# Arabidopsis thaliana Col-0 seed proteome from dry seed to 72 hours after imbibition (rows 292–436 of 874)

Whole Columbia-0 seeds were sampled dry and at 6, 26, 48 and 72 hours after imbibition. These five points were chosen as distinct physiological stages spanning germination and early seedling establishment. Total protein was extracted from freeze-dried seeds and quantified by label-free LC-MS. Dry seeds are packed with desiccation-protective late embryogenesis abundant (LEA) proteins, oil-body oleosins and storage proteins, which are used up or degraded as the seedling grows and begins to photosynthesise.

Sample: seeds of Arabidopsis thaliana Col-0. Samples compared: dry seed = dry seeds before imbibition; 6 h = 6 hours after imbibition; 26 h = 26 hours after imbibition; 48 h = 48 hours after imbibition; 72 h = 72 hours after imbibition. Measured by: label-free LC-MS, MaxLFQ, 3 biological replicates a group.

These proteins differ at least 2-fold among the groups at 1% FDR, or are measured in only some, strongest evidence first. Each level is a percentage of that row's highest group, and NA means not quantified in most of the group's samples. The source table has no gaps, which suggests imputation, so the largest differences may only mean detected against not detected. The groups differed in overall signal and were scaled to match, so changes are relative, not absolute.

{"gene": "HACL", "description": "2-hydroxyacyl-CoA lyase", "dry seed": 99, "6 h": 79, "26 h": 100, "48 h": 37, "72 h": 7}
{"gene": "LTP1", "description": "Non-specific lipid-transfer protein 1", "dry seed": 7, "6 h": 8, "26 h": 5, "48 h": 19, "72 h": 100}
{"gene": "At5g01300", "description": "PEBP (Phosphatidylethanolamine-binding protein) family protein", "dry seed": 100, "6 h": 100, "26 h": 65, "48 h": 35, "72 h": 32}
{"gene": "ATS1", "description": "Glycerol-3-phosphate acyltransferase, chloroplastic", "dry seed": 13, "6 h": 10, "26 h": 19, "48 h": 87, "72 h": 100}
{"gene": "SKS6", "description": "SKU5-similar 6", "dry seed": 100, "6 h": 85, "26 h": 74, "48 h": 22, "72 h": 11}
{"gene": "SBTI1.1", "description": "Subtilisin-like protease SBT1.1", "dry seed": 100, "6 h": 93, "26 h": 73, "48 h": 31, "72 h": 26}
{"gene": "ATPD", "description": "ATP synthase subunit delta, chloroplastic", "dry seed": 12, "6 h": 8, "26 h": 7, "48 h": 23, "72 h": 100}
{"gene": "AT3G45310", "description": "Thiol protease aleurain-like", "dry seed": 18, "6 h": 8, "26 h": 100, "48 h": 87, "72 h": 84}
{"gene": "EXL2", "description": "Protein EXORDIUM-like 2", "dry seed": 100, "6 h": 87, "26 h": 55, "48 h": 21, "72 h": 11}
{"gene": "MOJ9.20", "description": "Eukaryotic aspartyl protease family protein", "dry seed": 92, "6 h": 96, "26 h": 100, "48 h": 40, "72 h": 27}
{"gene": "CYSC1", "description": "Bifunctional L-3-cyanoalanine synthase/cysteine synthase C1, mitochondrial", "dry seed": 8, "6 h": 11, "26 h": 10, "48 h": 47, "72 h": 100}
{"gene": "SAM1", "description": "S-adenosylmethionine synthase 1", "dry seed": 8, "6 h": 4, "26 h": 8, "48 h": 34, "72 h": 100}
{"gene": "SBP2", "description": "Selenium-binding protein 2", "dry seed": 100, "6 h": 60, "26 h": 41, "48 h": 23, "72 h": 8}
{"gene": "At1g62000", "description": "UPF0540 protein At1g62000", "dry seed": 100, "6 h": 4, "26 h": 4, "48 h": 2, "72 h": 14}
{"gene": "GSTF9", "description": "Glutathione S-transferase F9", "dry seed": 26, "6 h": 26, "26 h": 53, "48 h": 97, "72 h": 100}
{"gene": "VTE1", "description": "Tocopherol cyclase, chloroplastic", "dry seed": 71, "6 h": 100, "26 h": 61, "48 h": 31, "72 h": 20}
{"gene": "At3g15360", "description": "Thioredoxin M4, chloroplastic", "dry seed": 8, "6 h": 13, "26 h": 11, "48 h": 16, "72 h": 100}
{"gene": "FUC95A", "description": "Alpha-L-fucosidase 2", "dry seed": 100, "6 h": 99, "26 h": 66, "48 h": 25, "72 h": 20}
{"gene": "CP33C", "description": "RNA-binding (RRM/RBD/RNP motifs) family protein", "dry seed": 13, "6 h": 7, "26 h": 6, "48 h": 34, "72 h": 100}
{"gene": "BGAL10", "description": "Beta-galactosidase 10", "dry seed": 8, "6 h": 13, "26 h": 9, "48 h": 77, "72 h": 100}
{"gene": "RPS13", "description": "Small ribosomal subunit protein uS13c", "dry seed": 9, "6 h": 8, "26 h": 18, "48 h": 38, "72 h": 100}
{"gene": "AT3G48870", "description": "Chaperone protein ClpC2, chloroplastic", "dry seed": 7, "6 h": 5, "26 h": 6, "48 h": 76, "72 h": 100}
{"gene": "At4g36700", "description": "Vicilin-like seed storage protein At4g36700", "dry seed": 92, "6 h": 100, "26 h": 88, "48 h": 51, "72 h": 29}
{"gene": "LA1", "description": "La protein 1", "dry seed": 21, "6 h": 13, "26 h": 75, "48 h": 100, "72 h": 71}
{"gene": "PSBQ2", "description": "Oxygen-evolving enhancer protein 3-2, chloroplastic", "dry seed": 21, "6 h": 24, "26 h": 8, "48 h": 11, "72 h": 100}
{"gene": "APSE", "description": "Alpha-galactosidase", "dry seed": 100, "6 h": 95, "26 h": 84, "48 h": 32, "72 h": 23}
{"gene": "ATHA2-1", "description": "Uncharacterized protein T8G24.2", "dry seed": 16, "6 h": 15, "26 h": 100, "48 h": 46, "72 h": 48}
{"gene": "UGP1", "description": "UTP--glucose-1-phosphate uridylyltransferase 1", "dry seed": 98, "6 h": 100, "26 h": 68, "48 h": 39, "72 h": 33}
{"gene": "FLA8", "description": "Fasciclin-like arabinogalactan protein 8", "dry seed": 100, "6 h": 89, "26 h": 35, "48 h": 18, "72 h": 77}
{"gene": "SSL9", "description": "Protein STRICTOSIDINE SYNTHASE-LIKE 9", "dry seed": 100, "6 h": 83, "26 h": 68, "48 h": 30, "72 h": 8}
{"gene": "ENO1", "description": "Enolase 1, chloroplastic", "dry seed": 100, "6 h": 84, "26 h": 61, "48 h": 33, "72 h": 19}
{"gene": "MPA24.10", "description": "2-oxoglutarate dehydrogenase, mitochondrial", "dry seed": 75, "6 h": 95, "26 h": 100, "48 h": 29, "72 h": 6}
{"gene": "NTR2", "description": "Thioredoxin reductase 2", "dry seed": 10, "6 h": 7, "26 h": 8, "48 h": 40, "72 h": 100}
{"gene": "rpl16", "description": "Large ribosomal subunit protein uL16c", "dry seed": 8, "6 h": 10, "26 h": 8, "48 h": 18, "72 h": 100}
{"gene": "PV42A", "description": "SNF1-related protein kinase regulatory subunit gamma-like PV42a", "dry seed": 97, "6 h": 100, "26 h": 39, "48 h": 15, "72 h": 10}
{"gene": "GGAT2", "description": "Glutamate--glyoxylate aminotransferase 2", "dry seed": 100, "6 h": 82, "26 h": 58, "48 h": 34, "72 h": 19}
{"gene": "ACO2", "description": "1-aminocyclopropane-1-carboxylate oxidase 2", "dry seed": 15, "6 h": 15, "26 h": 8, "48 h": 6, "72 h": 100}
{"gene": "DAP", "description": "LL-diaminopimelate aminotransferase, chloroplastic", "dry seed": 12, "6 h": 9, "26 h": 25, "48 h": 77, "72 h": 100}
{"gene": "CAC3", "description": "Acetyl-coenzyme A carboxylase carboxyl transferase subunit alpha, chloroplastic", "dry seed": 9, "6 h": 8, "26 h": 9, "48 h": 50, "72 h": 100}
{"gene": "HMGB4", "description": "High mobility group B protein 4", "dry seed": 22, "6 h": 14, "26 h": 17, "48 h": 100, "72 h": 6}
{"gene": "CHLD", "description": "Magnesium-chelatase subunit ChlD, chloroplastic", "dry seed": 10, "6 h": 12, "26 h": 7, "48 h": 41, "72 h": 100}
{"gene": "RPN6", "description": "26S proteasome non-ATPase regulatory subunit 11 homolog", "dry seed": 100, "6 h": 83, "26 h": 96, "48 h": 52, "72 h": 10}
{"gene": "MFP2", "description": "Peroxisomal fatty acid beta-oxidation multifunctional protein MFP2", "dry seed": 26, "6 h": 28, "26 h": 73, "48 h": 100, "72 h": 61}
{"gene": "ATUSP", "description": "AT3g53990", "dry seed": 100, "6 h": 100, "26 h": 65, "48 h": 55, "72 h": 15}
{"gene": "UGD2", "description": "UDP-glucose 6-dehydrogenase 2", "dry seed": 10, "6 h": 13, "26 h": 7, "48 h": 100, "72 h": 81}
{"gene": "At1g33040", "description": "Nascent polypeptide-associated complex subunit alpha-like protein 5", "dry seed": 14, "6 h": 17, "26 h": 11, "48 h": 55, "72 h": 100}
{"gene": "TUBB3", "description": "Tubulin beta-3 chain", "dry seed": 24, "6 h": 19, "26 h": 59, "48 h": 100, "72 h": 50}
{"gene": "Y14", "description": "RNA-binding protein Y14", "dry seed": 10, "6 h": 10, "26 h": 7, "48 h": 54, "72 h": 100}
{"gene": "SEH", "description": "soluble epoxide hydrolase", "dry seed": 91, "6 h": 100, "26 h": 87, "48 h": 42, "72 h": 12}
{"gene": "SDIRIP1", "description": "4a-hydroxytetrahydrobiopterin dehydratase", "dry seed": 11, "6 h": 10, "26 h": 9, "48 h": 54, "72 h": 100}
{"gene": "RPL10", "description": "Large ribosomal subunit protein uL10c", "dry seed": 6, "6 h": 16, "26 h": 8, "48 h": 64, "72 h": 100}
{"gene": "PYD1", "description": "Dihydropyrimidine dehydrogenase (NADP(+)), chloroplastic", "dry seed": 91, "6 h": 100, "26 h": 53, "48 h": 33, "72 h": 27}
{"gene": "BGLU44", "description": "Beta-glucosidase 44", "dry seed": 100, "6 h": 94, "26 h": 73, "48 h": 32, "72 h": 24}
{"gene": "RPS17", "description": "Small ribosomal subunit protein uS17c", "dry seed": 5, "6 h": 5, "26 h": 6, "48 h": 39, "72 h": 100}
{"gene": "XERO1", "description": "Dehydrin Xero 1", "dry seed": 100, "6 h": 95, "26 h": 70, "48 h": 33, "72 h": 25}
{"gene": "AT4G08390", "description": "L-ascorbate peroxidase S, chloroplastic/mitochondrial", "dry seed": 8, "6 h": 6, "26 h": 28, "48 h": 56, "72 h": 100}
{"gene": "AT3G09440", "description": "Heat shock 70 kDa protein 3", "dry seed": 9, "6 h": 22, "26 h": 27, "48 h": 100, "72 h": 71}
{"gene": "AT2G21330", "description": "Fructose-bisphosphate aldolase", "dry seed": 13, "6 h": 5, "26 h": 8, "48 h": 17, "72 h": 100}
{"gene": "F17F16.3", "description": "F17F16.3 protein", "dry seed": 100, "6 h": 86, "26 h": 52, "48 h": 21, "72 h": 6}
{"gene": "CPN10", "description": "10 kDa chaperonin, mitochondrial", "dry seed": 19, "6 h": 18, "26 h": 34, "48 h": 71, "72 h": 100}
{"gene": "HSP17.7", "description": "17.7 kDa class II heat shock protein", "dry seed": 88, "6 h": 100, "26 h": 70, "48 h": 45, "72 h": 26}
{"gene": "At5g56260", "description": "Putative 4-hydroxy-4-methyl-2-oxoglutarate aldolase 3", "dry seed": 5, "6 h": 13, "26 h": 66, "48 h": 86, "72 h": 100}
{"gene": "At3g26720", "description": "Alpha-mannosidase At3g26720", "dry seed": 75, "6 h": 100, "26 h": 59, "48 h": 12, "72 h": 21}
{"gene": "At4g34450", "description": "Coatomer subunit gamma", "dry seed": 57, "6 h": 87, "26 h": 100, "48 h": 66, "72 h": 12}
{"gene": "BGLU21", "description": "Beta-glucosidase 21", "dry seed": 22, "6 h": 11, "26 h": 13, "48 h": 97, "72 h": 100}
{"gene": "PGI1", "description": "Glucose-6-phosphate isomerase 1, chloroplastic", "dry seed": 56, "6 h": 100, "26 h": 28, "48 h": 19, "72 h": 7}
{"gene": "GET3B", "description": "ATPase GET3B", "dry seed": 77, "6 h": 100, "26 h": 71, "48 h": 46, "72 h": 12}
{"gene": "At3g63540", "description": "Thylakoid lumenal 19 kDa protein, chloroplastic", "dry seed": 17, "6 h": 13, "26 h": 13, "48 h": 8, "72 h": 100}
{"gene": "MJC20.7", "description": "Metal-dependent protein hydrolase", "dry seed": 21, "6 h": 24, "26 h": 13, "48 h": 100, "72 h": 88}
{"gene": "CYS5", "description": "Cysteine proteinase inhibitor 5", "dry seed": 100, "6 h": 79, "26 h": 10, "48 h": 11, "72 h": 26}
{"gene": "NUCL1", "description": "Nucleolin 1", "dry seed": 100, "6 h": 11, "26 h": 32, "48 h": 96, "72 h": 48}
{"gene": "VHA-E1", "description": "V-type proton ATPase subunit E1", "dry seed": 10, "6 h": 16, "26 h": 19, "48 h": 48, "72 h": 100}
{"gene": "T20H2.2", "description": "Thioredoxin superfamily protein", "dry seed": 76, "6 h": 100, "26 h": 91, "48 h": 47, "72 h": 11}
{"gene": "RPS9", "description": "Small ribosomal subunit protein uS9c", "dry seed": 18, "6 h": 13, "26 h": 10, "48 h": 100, "72 h": 73}
{"gene": "NRS/ER", "description": "Bifunctional dTDP-4-dehydrorhamnose 3,5-epimerase/dTDP-4-dehydrorhamnose reductase", "dry seed": 16, "6 h": 10, "26 h": 22, "48 h": 92, "72 h": 100}
{"gene": "AGP31", "description": "Non-classical arabinogalactan protein 31", "dry seed": 100, "6 h": 96, "26 h": 92, "48 h": 51, "72 h": 29}
{"gene": "GAPCP1", "description": "Glyceraldehyde-3-phosphate dehydrogenase GAPCP1, chloroplastic", "dry seed": 12, "6 h": 11, "26 h": 67, "48 h": 71, "72 h": 100}
{"gene": "HSP70-7", "description": "Heat shock 70 kDa protein 7, chloroplastic", "dry seed": 15, "6 h": 17, "26 h": 13, "48 h": 48, "72 h": 100}
{"gene": "RPS5B", "description": "Small ribosomal subunit protein uS7y", "dry seed": 100, "6 h": 83, "26 h": 92, "48 h": 86, "72 h": 4}
{"gene": "AT3G25230", "description": "Peptidyl-prolyl cis-trans isomerase FKBP62", "dry seed": 12, "6 h": 22, "26 h": 36, "48 h": 52, "72 h": 100}
{"gene": "ACT7", "description": "Actin-7", "dry seed": 89, "6 h": 100, "26 h": 97, "48 h": 53, "72 h": 31}
{"gene": "ACO3", "description": "Aconitate hydratase 3, mitochondrial", "dry seed": 27, "6 h": 34, "26 h": 64, "48 h": 100, "72 h": 57}
{"gene": "MUSE7", "description": "28 kDa heat/acid-stable phosphoprotein-like protein", "dry seed": 27, "6 h": 21, "26 h": 6, "48 h": 100, "72 h": 71}
{"gene": "CAT1", "description": "Catalase-1", "dry seed": 100, "6 h": 97, "26 h": 53, "48 h": 26, "72 h": 19}
{"gene": "AT3G47800", "description": "Aldose 1-epimerase", "dry seed": 11, "6 h": 6, "26 h": 33, "48 h": 44, "72 h": 100}
{"gene": "AT3G59760", "description": "Cysteine synthase", "dry seed": 7, "6 h": 10, "26 h": 6, "48 h": 32, "72 h": 100}
{"gene": "F26G5_50", "description": "At3g44100", "dry seed": 100, "6 h": 93, "26 h": 76, "48 h": 32, "72 h": 29}
{"gene": "RPL15B", "description": "Large ribosomal subunit protein eL15y", "dry seed": 26, "6 h": 27, "26 h": 58, "48 h": 100, "72 h": 69}
{"gene": "ISPH", "description": "4-hydroxy-3-methylbut-2-enyl diphosphate reductase, chloroplastic", "dry seed": 10, "6 h": 33, "26 h": 17, "48 h": 13, "72 h": 100}
{"gene": "RAF1.1", "description": "Rubisco accumulation factor 1.1, chloroplastic", "dry seed": 8, "6 h": 10, "26 h": 9, "48 h": 100, "72 h": 37}
{"gene": "At1g09640", "description": "Probable elongation factor 1-gamma 1", "dry seed": 100, "6 h": 85, "26 h": 87, "48 h": 66, "72 h": 27}
{"gene": "GHS1", "description": "Ribosomal protein S21 family protein", "dry seed": 9, "6 h": 6, "26 h": 6, "48 h": 29, "72 h": 100}
{"gene": "At5g11680", "description": "Classical AGP protein", "dry seed": 100, "6 h": 26, "26 h": 9, "48 h": 8, "72 h": 6}
{"gene": "RPL37AC", "description": "Large ribosomal subunit protein eL43y", "dry seed": 16, "6 h": 14, "26 h": 17, "48 h": 25, "72 h": 100}
{"gene": "AKR2B", "description": "Ankyrin repeat domain-containing protein 2B", "dry seed": 22, "6 h": 14, "26 h": 12, "48 h": 69, "72 h": 100}
{"gene": "At1g62780", "description": "Dimethylallyl, adenosine tRNA methylthiotransferase", "dry seed": 20, "6 h": 17, "26 h": 11, "48 h": 35, "72 h": 100}
{"gene": "AT2G25890", "description": "Oleosin", "dry seed": 100, "6 h": 85, "26 h": 79, "48 h": 21, "72 h": 8}
{"gene": "AOP3", "description": "2-oxoglutarate-dependent dioxygenase AOP3", "dry seed": 100, "6 h": 95, "26 h": 48, "48 h": 13, "72 h": 17}
{"gene": "ACCT2", "description": "Acetyl-CoA acetyltransferase 2", "dry seed": 100, "6 h": 84, "26 h": 61, "48 h": 35, "72 h": 28}
{"gene": "OVA6", "description": "Proline--tRNA ligase, chloroplastic/mitochondrial", "dry seed": 16, "6 h": 19, "26 h": 15, "48 h": 54, "72 h": 100}
{"gene": "MAP1B", "description": "Methionine aminopeptidase 1B, chloroplastic", "dry seed": 10, "6 h": 15, "26 h": 19, "48 h": 100, "72 h": 100}
{"gene": "CLPC1", "description": "Chaperone protein ClpC1, chloroplastic", "dry seed": 48, "6 h": 44, "26 h": 33, "48 h": 57, "72 h": 100}
{"gene": "YCF54", "description": "Protein YCF54, chloroplastic", "dry seed": 14, "6 h": 9, "26 h": 13, "48 h": 51, "72 h": 100}
{"gene": "MXA21.17", "description": "Bifunctional inhibitor/lipid-transfer protein/seed storage 2S albumin superfamily protein", "dry seed": 65, "6 h": 83, "26 h": 100, "48 h": 28, "72 h": 16}
{"gene": "DAPF", "description": "Diaminopimelate epimerase, chloroplastic", "dry seed": 22, "6 h": 12, "26 h": 17, "48 h": 93, "72 h": 100}
{"gene": "CCT4", "description": "T-complex protein 1 subunit delta", "dry seed": 71, "6 h": 63, "26 h": 100, "48 h": 72, "72 h": 21}
{"gene": "XYL1", "description": "Alpha-xylosidase 1", "dry seed": 80, "6 h": 86, "26 h": 100, "48 h": 44, "72 h": 25}
{"gene": "At1g50380", "description": "Prolyl endopeptidase", "dry seed": 100, "6 h": 93, "26 h": 85, "48 h": 35, "72 h": 13}
{"gene": "JAL22", "description": "Jacalin-related lectin 22", "dry seed": 19, "6 h": 16, "26 h": 7, "48 h": 17, "72 h": 100}
{"gene": "RPL35AB", "description": "Large ribosomal subunit protein eL33z", "dry seed": 21, "6 h": 17, "26 h": 7, "48 h": 92, "72 h": 100}
{"gene": "RPS15D", "description": "Small ribosomal subunit protein uS19x", "dry seed": 39, "6 h": 9, "26 h": 39, "48 h": 52, "72 h": 100}
{"gene": "HSP70-6", "description": "Heat shock 70 kDa protein 6, chloroplastic", "dry seed": 32, "6 h": 38, "26 h": 35, "48 h": 60, "72 h": 100}
{"gene": "At2g44920", "description": "Thylakoid lumenal 15 kDa protein 1, chloroplastic", "dry seed": 15, "6 h": 21, "26 h": 16, "48 h": 9, "72 h": 100}
{"gene": "GLYR2", "description": "Glyoxylate/succinic semialdehyde reductase 2, chloroplastic", "dry seed": 15, "6 h": 15, "26 h": 7, "48 h": 59, "72 h": 100}
{"gene": "At2g22230", "description": "3-hydroxyacyl-[acyl-carrier-protein] dehydratase", "dry seed": 100, "6 h": 93, "26 h": 60, "48 h": 25, "72 h": 27}
{"gene": "CSP41B", "description": "Chloroplast stem-loop binding protein of 41 kDa b, chloroplastic", "dry seed": 19, "6 h": 17, "26 h": 13, "48 h": 6, "72 h": 100}
{"gene": "DNAJ", "description": "At2g20560/T13C7.15", "dry seed": 100, "6 h": 98, "26 h": 68, "48 h": 18, "72 h": 9}
{"gene": "At3g02730", "description": "Thioredoxin F1, chloroplastic", "dry seed": 9, "6 h": 8, "26 h": 12, "48 h": 16, "72 h": 100}
{"gene": "DJ1B", "description": "Protein DJ-1 homolog B", "dry seed": 96, "6 h": 83, "26 h": 100, "48 h": 39, "72 h": 17}
{"gene": "CLPP5", "description": "ATP-dependent Clp protease proteolytic subunit 5, chloroplastic", "dry seed": 100, "6 h": 16, "26 h": 85, "48 h": 18, "72 h": 6}
{"gene": "MOD1", "description": "Enoyl-[acyl-carrier-protein] reductase [NADH], chloroplastic", "dry seed": 98, "6 h": 100, "26 h": 61, "48 h": 36, "72 h": 40}
{"gene": "RPL5", "description": "Large ribosomal subunit protein uL5c", "dry seed": 17, "6 h": 17, "26 h": 10, "48 h": 32, "72 h": 100}
{"gene": "OBAP2C", "description": "Oil body-associated protein 2C", "dry seed": 91, "6 h": 100, "26 h": 65, "48 h": 27, "72 h": 23}
{"gene": "FUM1", "description": "Fumarate hydratase 1, mitochondrial", "dry seed": 9, "6 h": 14, "26 h": 67, "48 h": 100, "72 h": 92}
{"gene": "ACX4", "description": "Acyl-coenzyme A oxidase 4, peroxisomal", "dry seed": 31, "6 h": 31, "26 h": 30, "48 h": 100, "72 h": 8}
{"gene": "TSN1", "description": "Ribonuclease TUDOR 1", "dry seed": 100, "6 h": 85, "26 h": 58, "48 h": 50, "72 h": 30}
{"gene": "NIT3", "description": "Nitrilase 3", "dry seed": 10, "6 h": 14, "26 h": 10, "48 h": 100, "72 h": 80}
{"gene": "FLA7", "description": "Fasciclin-like arabinogalactan protein 7", "dry seed": 13, "6 h": 8, "26 h": 6, "48 h": 18, "72 h": 100}
{"gene": "RPS11C", "description": "Small ribosomal subunit protein uS17x", "dry seed": 7, "6 h": 22, "26 h": 53, "48 h": 100, "72 h": 70}
{"gene": "FKBP16-3", "description": "Peptidyl-prolyl cis-trans isomerase FKBP16-3, chloroplastic", "dry seed": 20, "6 h": 10, "26 h": 11, "48 h": 14, "72 h": 100}
{"gene": "RPL35A", "description": "Large ribosomal subunit protein uL29z", "dry seed": 6, "6 h": 19, "26 h": 26, "48 h": 42, "72 h": 100}
{"gene": "psaC", "description": "Photosystem I iron-sulfur center", "dry seed": 17, "6 h": 10, "26 h": 12, "48 h": 6, "72 h": 100}
{"gene": "ATNPC1-2", "description": "Patched family protein", "dry seed": 65, "6 h": 100, "26 h": 68, "48 h": 21, "72 h": 11}
{"gene": "STR1", "description": "Thiosulfate/3-mercaptopyruvate sulfurtransferase 1, mitochondrial", "dry seed": 100, "6 h": 99, "26 h": 75, "48 h": 38, "72 h": 29}
{"gene": "At5g19370", "description": "Rhodanese-like/PpiC domain-containing protein 12, chloroplastic", "dry seed": 13, "6 h": 20, "26 h": 23, "48 h": 95, "72 h": 100}
{"gene": "RPS25D", "description": "Small ribosomal subunit protein eS25x", "dry seed": 22, "6 h": 13, "26 h": 15, "48 h": 100, "72 h": 88}
{"gene": "RGP2", "description": "UDP-arabinopyranose mutase 2", "dry seed": 86, "6 h": 100, "26 h": 49, "48 h": 45, "72 h": 17}
{"gene": "At5g10160", "description": "3-hydroxyacyl-[acyl-carrier-protein] dehydratase", "dry seed": 100, "6 h": 94, "26 h": 71, "48 h": 35, "72 h": 30}
{"gene": "At4g37550", "description": "Acetamidase/Formamidase family protein", "dry seed": 100, "6 h": 86, "26 h": 80, "48 h": 34, "72 h": 22}
{"gene": "ALDH5F1", "description": "Succinate-semialdehyde dehydrogenase, mitochondrial", "dry seed": 94, "6 h": 100, "26 h": 70, "48 h": 29, "72 h": 23}
{"gene": "PRXIIB", "description": "Peroxiredoxin-2B", "dry seed": 99, "6 h": 100, "26 h": 76, "48 h": 45, "72 h": 35}
{"gene": "SUS2", "description": "Sucrose synthase 2", "dry seed": 96, "6 h": 33, "26 h": 100, "48 h": 25, "72 h": 16}
{"gene": "BXL4", "description": "Beta-D-xylosidase 4", "dry seed": 81, "6 h": 100, "26 h": 76, "48 h": 30, "72 h": 23}
{"gene": "At2g35040", "description": "AICARFT/IMPCHase bienzyme family protein", "dry seed": 10, "6 h": 24, "26 h": 100, "48 h": 89, "72 h": 86}
{"gene": "ENODL15", "description": "Early nodulin-like protein 15", "dry seed": 14, "6 h": 29, "26 h": 22, "48 h": 10, "72 h": 100}